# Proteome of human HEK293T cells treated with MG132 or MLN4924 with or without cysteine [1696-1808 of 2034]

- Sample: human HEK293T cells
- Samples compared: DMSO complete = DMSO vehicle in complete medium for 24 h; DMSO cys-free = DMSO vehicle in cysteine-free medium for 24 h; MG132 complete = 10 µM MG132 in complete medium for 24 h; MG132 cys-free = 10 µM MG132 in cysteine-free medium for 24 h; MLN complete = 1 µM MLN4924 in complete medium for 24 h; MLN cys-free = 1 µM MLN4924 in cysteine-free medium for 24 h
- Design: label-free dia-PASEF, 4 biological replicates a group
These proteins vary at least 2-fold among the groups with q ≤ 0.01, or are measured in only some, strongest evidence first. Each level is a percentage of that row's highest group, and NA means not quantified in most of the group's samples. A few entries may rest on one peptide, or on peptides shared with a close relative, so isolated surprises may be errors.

| Symbol | Protein | DMSO complete | DMSO cys-free | MG132 complete | MG132 cys-free | MLN complete | MLN cys-free |
| --- | --- | --- | --- | --- | --- | --- | --- |
| TRAPPC3 | Trafficking protein particle complex subunit 3 | 65 | 38 | 78 | 100 | 67 | 74 |
| HSD17B10 | 3-hydroxyacyl-CoA dehydrogenase type-2 | 58 | 62 | 72 | 100 | 50 | 63 |
| CCDC47 | PAT complex subunit CCDC47 | 46 | 51 | 79 | 100 | 62 | 54 |
| SKA1 | SKA complex subunit 1 | 49 | 65 | 100 | 93 | 71 | 69 |
| WDR25 | WD repeat-containing protein 25 | 100 | 78 | 48 | 52 | 73 | 84 |
| USP34 | Ubiquitin carboxyl-terminal hydrolase 34 | 84 | 100 | 56 | 44 | 61 | 54 |
| IARS2 | Isoleucine--tRNA ligase, mitochondrial | 63 | 87 | 80 | 100 | 42 | 61 |
| KCTD12 | BTB/POZ domain-containing protein KCTD12 | 71 | 53 | 70 | 100 | 48 | 58 |
| RNF138 | E3 ubiquitin-protein ligase RNF138 | 68 | 44 | 100 | 76 | 92 | 81 |
| GRIP1 | Glutamate receptor-interacting protein 1 | 88 | 100 | 63 | 40 | 75 | 46 |
| SPRYD3 | SPRY domain-containing protein 3 | 36 | 51 | 75 | 100 | 48 | 47 |
| DESI2 | Deubiquitinase DESI2 | 44 | NA | 85 | 100 | 36 | 60 |
| IRS1 | Insulin receptor substrate 1 | 92 | 100 | 54 | 42 | 72 | 67 |
| WDR45B | WD repeat domain phosphoinositide-interacting protein 3 | NA | NA | 58 | 100 | 36 | 51 |
| ATP6V1A | V-type proton ATPase catalytic subunit A | 52 | 48 | 77 | 100 | 61 | 81 |
| TAF6L | TAF6-like RNA polymerase II p300/CBP-associated factor-associated factor 65 kDa subunit 6L | 63 | 44 | 62 | 87 | 100 | 71 |
| COPS4 | COP9 signalosome complex subunit 4 | 61 | 67 | 93 | 100 | 45 | 60 |
| SMCR8 | Guanine nucleotide exchange protein SMCR8 | 42 | 67 | 98 | 100 | 81 | 51 |
| ACTA1 | Actin, alpha skeletal muscle | 47 | 59 | 74 | 100 | 68 | 81 |
| NDUFA13 | NADH dehydrogenase [ubiquinone] 1 alpha subcomplex subunit 13 | 52 | 53 | 69 | 100 | 40 | 47 |
| BAD | Bcl2-associated agonist of cell death | 100 | 62 | 59 | 45 | 61 | 64 |
| UBA6 | Ubiquitin-like modifier-activating enzyme 6 | 53 | 54 | 76 | 100 | 47 | 63 |
| ZNRD2 | Protein ZNRD2 | 100 | 64 | 64 | 45 | 67 | 60 |
| GARS1 | Glycine--tRNA ligase | 59 | 69 | 69 | 100 | 42 | 75 |
| TUBA4A | Tubulin alpha-4A chain | 62 | 48 | 67 | 100 | 76 | 84 |
| DDX19B | ATP-dependent RNA helicase DDX19B | 79 | 100 | 51 | 48 | 72 | 50 |
| SMARCC1 | SWI/SNF complex subunit SMARCC1 | 46 | 69 | 77 | 79 | 100 | 88 |
| CNOT10 | CCR4-NOT transcription complex subunit 10 | 71 | 65 | 94 | 100 | 46 | 65 |
| ATAD3A | ATPase family AAA domain-containing protein 3A | 53 | 100 | 47 | 43 | 41 | 40 |
| INTS11 | Integrator complex subunit 11 | 51 | 56 | 97 | 100 | 43 | 58 |
| MSRB1 | Methionine-R-sulfoxide reductase B1 | 54 | NA | 100 | 87 | 68 | 43 |
| CANX | Calnexin | 40 | 100 | 86 | 97 | 36 | 52 |
| PAAF1 | Proteasomal ATPase-associated factor 1 | 70 | 60 | 73 | 100 | 40 | 62 |
| PSMD6 | 26S proteasome non-ATPase regulatory subunit 6 | 52 | 53 | 72 | 100 | 44 | 57 |
| PTPA | Serine/threonine-protein phosphatase 2A activator | 52 | 36 | 61 | 100 | 57 | 74 |
| IFFO1 | Non-homologous end joining factor IFFO1 | 42 | 67 | 100 | 87 | 97 | 93 |
| VPS26B | Vacuolar protein sorting-associated protein 26B | 73 | 56 | 48 | 73 | 92 | 100 |
| MAPK7 | Mitogen-activated protein kinase 7 | 52 | 100 | 43 | 39 | 55 | 60 |
| CTH | Cystathionine gamma-lyase | 61 | 77 | 72 | 100 | 46 | 81 |
| SF3B3 | Splicing factor 3B subunit 3 | 51 | 39 | 66 | 100 | 59 | 77 |
| TNPO1 | Transportin-1 | 48 | 44 | 68 | 100 | 47 | 60 |
| POLR3A | DNA-directed RNA polymerase III subunit RPC1 | 66 | NA | 100 | 89 | 46 | 49 |
| ZNF124 | Zinc finger protein 124 | 43 | NA | 100 | 81 | NA | 39 |
| GLS | Glutaminase kidney isoform, mitochondrial | 76 | 100 | 88 | 79 | 42 | 54 |
| TOMM70 | Mitochondrial import receptor subunit TOM70 | 51 | 100 | 99 | 98 | 45 | 46 |
| PSMD1 | 26S proteasome non-ATPase regulatory subunit 1 | 55 | 61 | 84 | 100 | 49 | 60 |
| CCT7 | T-complex protein 1 subunit eta | 52 | 50 | 73 | 100 | 46 | 56 |
| UBE2M | NEDD8-conjugating enzyme Ubc12 | 65 | 47 | 82 | 100 | 65 | 69 |
| POLR2K | DNA-directed RNA polymerases I, II, and III subunit RPABC4 | 57 | 44 | 52 | 49 | 100 | 87 |
| TPD52L2 | Tumor protein D54 | 100 | 51 | 37 | 45 | 81 | 81 |
| AHCY | Adenosylhomocysteinase | 56 | 38 | 61 | 100 | 46 | 60 |
| KIF24 | Kinesin-like protein KIF24 | 45 | 43 | 73 | 60 | 81 | 100 |
| SMYD5 | Protein-lysine N-trimethyltransferase SMYD5 | 37 | 41 | 69 | 100 | 48 | 53 |
| DYNC1H1 | Cytoplasmic dynein 1 heavy chain 1 | 50 | 45 | 75 | 100 | 51 | 64 |
| EPB41L1 | Band 4.1-like protein 1 | 76 | 100 | 61 | 46 | 80 | 78 |
| CLSTN1 | Calsyntenin-1 | 62 | 72 | 76 | 100 | 43 | 68 |
| JAGN1 | Protein jagunal homolog 1 | 35 | NA | 62 | 100 | 49 | 55 |
| GOLGA5 | Golgin subfamily A member 5 | 61 | 100 | 68 | 63 | 45 | 49 |
| ZMAT5 | Zinc finger matrin-type protein 5 | 49 | 41 | 82 | 100 | 63 | 40 |
| TSN | Translin | 51 | 36 | 62 | 100 | 52 | 66 |
| PANK1 | Pantothenate kinase 1 | 100 | 76 | 44 | 73 | 95 | 81 |
| ITGA4 | Integrin alpha-4 | 94 | 100 | 91 | 69 | 42 | 68 |
| ECD | Protein ecdysoneless homolog | 38 | 76 | 100 | 65 | 54 | 51 |
| GSS | Glutathione synthetase | 59 | 68 | 69 | 100 | 43 | 66 |
| PYGL | Glycogen phosphorylase, liver form | 55 | 47 | 70 | 100 | 43 | 60 |
| TPPP | Tubulin polymerization-promoting protein | 100 | 89 | 61 | 49 | 61 | 65 |
| BLMH | Bleomycin hydrolase | 54 | 39 | 72 | 100 | 58 | 64 |
| MAD2L1 | Mitotic spindle assembly checkpoint protein MAD2A | 50 | 41 | 83 | 100 | 59 | 77 |
| TMED1 | Transmembrane emp24 domain-containing protein 1 | 46 | 42 | 100 | 88 | 47 | 46 |
| ANKFY1 | Rabankyrin-5 | 47 | 63 | 66 | 100 | 42 | 56 |
| AP1G1 | AP-1 complex subunit gamma-1 | 55 | 35 | 72 | 100 | 58 | 75 |
| CUL1 | Cullin-1 | 54 | 40 | 71 | 100 | 69 | 88 |
| SNX21 | Sorting nexin-21 | 67 | 100 | 44 | 43 | 73 | 66 |
| TMED2 | Transmembrane emp24 domain-containing protein 2 | 46 | 45 | 93 | 100 | 47 | 96 |
| ALDH1A2 | Retinal dehydrogenase 2 | 83 | 58 | 78 | 100 | 48 | 55 |
| L3MBTL3 | Lethal(3)malignant brain tumor-like protein 3 | 63 | 99 | 49 | 40 | 100 | 52 |
| RIOK2 | Serine/threonine-protein kinase RIO2 | 49 | 98 | 100 | 88 | 45 | 61 |
| MIS12 | Protein MIS12 homolog | 45 | 52 | 91 | 100 | 38 | 61 |
| RHOG | Rho-related GTP-binding protein RhoG | 40 | 40 | 76 | 100 | 45 | 77 |
| HEY1 | Hairy/enhancer-of-split related with YRPW motif protein 1 | NA | NA | 39 | 100 | NA | NA |
| GAN | Gigaxonin | 36 | 50 | 83 | 100 | 54 | 59 |
| RAB12 | Ras-related protein Rab-12 | NA | 41 | 46 | 44 | 100 | 66 |
| ACTMAP | Actin maturation protease | 44 | 39 | 89 | 100 | 41 | 52 |
| ALDH9A1 | 4-trimethylaminobutyraldehyde dehydrogenase | 65 | 64 | 72 | 100 | 45 | 59 |
| MTHFD1 | C-1-tetrahydrofolate synthase, cytoplasmic | 64 | 65 | 78 | 100 | 47 | 59 |
| SNCB | Beta-synuclein | 100 | 78 | 60 | 46 | 65 | 62 |
| BACC1 | BPTF-associated chromatin complex component 1 | 100 | 63 | 47 | 43 | 70 | 81 |
| RMDN3 | Regulator of microtubule dynamics protein 3 | 44 | 54 | 73 | 85 | 100 | 57 |
| GPSM2 | G-protein-signaling modulator 2 | 52 | 51 | 64 | 48 | 100 | 74 |
| PIAS4 | E3 SUMO-protein ligase PIAS4 | 62 | NA | 78 | 100 | 41 | 38 |
| MGST2 | Microsomal glutathione S-transferase 2 | 39 | NA | 100 | 86 | NA | 74 |
| SLC39A8 | Metal cation symporter ZIP8 | NA | 73 | 100 | 41 | NA | 39 |
| PHB1 | Prohibitin 1 | 60 | 100 | 71 | 82 | 39 | 54 |
| ABHD10 | Palmitoyl-protein thioesterase ABHD10, mitochondrial | 58 | 67 | 77 | 100 | 47 | 70 |
| TNKS2 | Poly [ADP-ribose] polymerase tankyrase-2 | NA | NA | 88 | 100 | NA | 43 |
| RTN3 | Reticulon-3 | 75 | 38 | 57 | 81 | 84 | 100 |
| XPNPEP1 | Xaa-Pro aminopeptidase 1 | 59 | 66 | 76 | 100 | 48 | 61 |
| BRMS1 | Breast cancer metastasis-suppressor 1 | 39 | 63 | 89 | 100 | 72 | 63 |
| DPF1 | Zinc finger protein neuro-d4 | 62 | 51 | 61 | 48 | 100 | 78 |
| CUX2 | Homeobox protein cut-like 2 | 79 | 100 | 58 | 44 | 76 | 55 |
| FERMT2 | Fermitin family homolog 2 | 50 | 42 | 64 | 100 | 54 | 80 |
| SMARCA4 | SWI/SNF-related matrix-associated actin-dependent regulator of chromatin subfamily A member 4 | 48 | 75 | 68 | 66 | 100 | 71 |
| TGFB1I1 | Transforming growth factor beta-1-induced transcript 1 protein | 62 | 55 | 55 | 45 | 100 | 61 |
| MRPL33 | Large ribosomal subunit protein bL33m | 100 | NA | 50 | 38 | 45 | 41 |
| POLR3H | DNA-directed RNA polymerase III subunit RPC8 | 45 | NA | 72 | 100 | 37 | 64 |
| DLST | Dihydrolipoyllysine-residue succinyltransferase component of 2-oxoglutarate dehydrogenase complex, mitochondrial | 60 | 100 | 59 | 56 | 36 | 41 |
| USP8 | Ubiquitin carboxyl-terminal hydrolase 8 | 45 | 53 | 100 | 71 | 64 | 81 |
| FAHD1 | Oxaloacetate tautomerase FAHD1, mitochondrial | 48 | 39 | 52 | 100 | 38 | 65 |
| RPSA | Small ribosomal subunit protein uS2 | 55 | 46 | 62 | 100 | 46 | 60 |
| MRTO4 | mRNA turnover protein 4 homolog | 64 | 43 | 85 | 100 | 61 | 66 |
| DDI1 | Protein DDI1 homolog 1 | 39 | 70 | 85 | 100 | 77 | 85 |
| PML | Protein PML | 73 | 50 | 58 | 46 | 100 | 74 |
| MLXIP | MLX-interacting protein | 100 | 66 | 63 | 63 | 63 | 40 |